Negative-mode LC-MS metabolites in young and older red blood cells of wild-type and Prdx2 knockout mice

Circulating red blood cells of male wild-type and Prdx2 knockout mice were labelled in vivo with biotin. Labelled (older) and unlabelled (newly formed) cells were isolated 8, 15 and 20 days later and extracted for metabolomics. Peroxiredoxin 2 is a major hydrogen-peroxide-scavenging enzyme of erythrocytes. Mice sampled at day 8 were bled one day after labelling to boost production of new cells.

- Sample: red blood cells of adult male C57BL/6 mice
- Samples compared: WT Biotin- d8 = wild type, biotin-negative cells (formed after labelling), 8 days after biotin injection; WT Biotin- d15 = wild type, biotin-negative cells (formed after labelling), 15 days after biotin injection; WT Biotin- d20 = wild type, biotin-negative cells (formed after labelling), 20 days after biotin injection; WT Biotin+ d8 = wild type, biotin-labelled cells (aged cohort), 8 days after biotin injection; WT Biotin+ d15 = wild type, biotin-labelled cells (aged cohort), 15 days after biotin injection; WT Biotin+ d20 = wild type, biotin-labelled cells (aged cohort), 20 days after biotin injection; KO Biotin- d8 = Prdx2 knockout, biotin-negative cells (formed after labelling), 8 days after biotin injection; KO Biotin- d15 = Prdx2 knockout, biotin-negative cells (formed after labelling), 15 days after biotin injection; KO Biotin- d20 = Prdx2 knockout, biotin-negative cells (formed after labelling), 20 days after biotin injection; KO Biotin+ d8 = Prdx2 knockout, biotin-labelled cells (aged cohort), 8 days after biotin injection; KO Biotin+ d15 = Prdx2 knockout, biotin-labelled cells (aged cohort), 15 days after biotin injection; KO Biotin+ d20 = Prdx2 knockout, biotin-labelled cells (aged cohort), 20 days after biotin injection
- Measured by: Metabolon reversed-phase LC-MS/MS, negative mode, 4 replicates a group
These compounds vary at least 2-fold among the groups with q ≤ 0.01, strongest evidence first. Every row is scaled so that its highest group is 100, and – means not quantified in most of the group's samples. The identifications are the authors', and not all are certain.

compound	WT Biotin- d8	WT Biotin- d15	WT Biotin- d20	WT Biotin+ d8	WT Biotin+ d15	WT Biotin+ d20	KO Biotin- d8	KO Biotin- d15	KO Biotin- d20	KO Biotin+ d8	KO Biotin+ d15	KO Biotin+ d20
DHA	87	56	64	30	29	27	74	72	100	25	28	21
Arginine	42	44	44	14	21	26	100	75	56	36	27	16
FA 20:3	66	53	52	43	42	54	52	67	100	22	26	44
LPE 20:4 (tentative)	79	60	62	33	38	39	67	80	100	33	31	32
Oleic acid	71	51	72	41	36	41	65	76	100	39	41	37
Linoleic acid	57	38	67	43	38	43	47	59	100	31	35	36
FA 8:0	35	24	17	15	33	23	54	36	100	26	14	18
LPE 18:1	73	60	71	46	58	55	69	75	100	36	41	41
2,3-Diphosphoglyceric acid	62	90	37	63	100	52	82	55	75	63	49	72
Fructose 1,6-bisphosphate or Glucose 1,6-bisphosphate	20	24	18	42	27	100	19	21	29	42	15	39
Hypoxanthine	87	61	100	81	60	94	57	98	81	73	32	37
Histidine	68	47	56	70	66	62	64	64	100	58	37	57
Arachidonic acid	70	70	91	67	70	77	63	82	100	50	59	46

Free fatty acids such as DHA, oleic and linoleic acid, together with lysophosphatidylethanolamines, tend to be higher in unlabelled than in labelled cells, and they peak in knockout unlabelled cells at day 20. Arginine is highest in knockout unlabelled cells at day 8. The hexose bisphosphate signal peaks in wild-type labelled cells at day 20.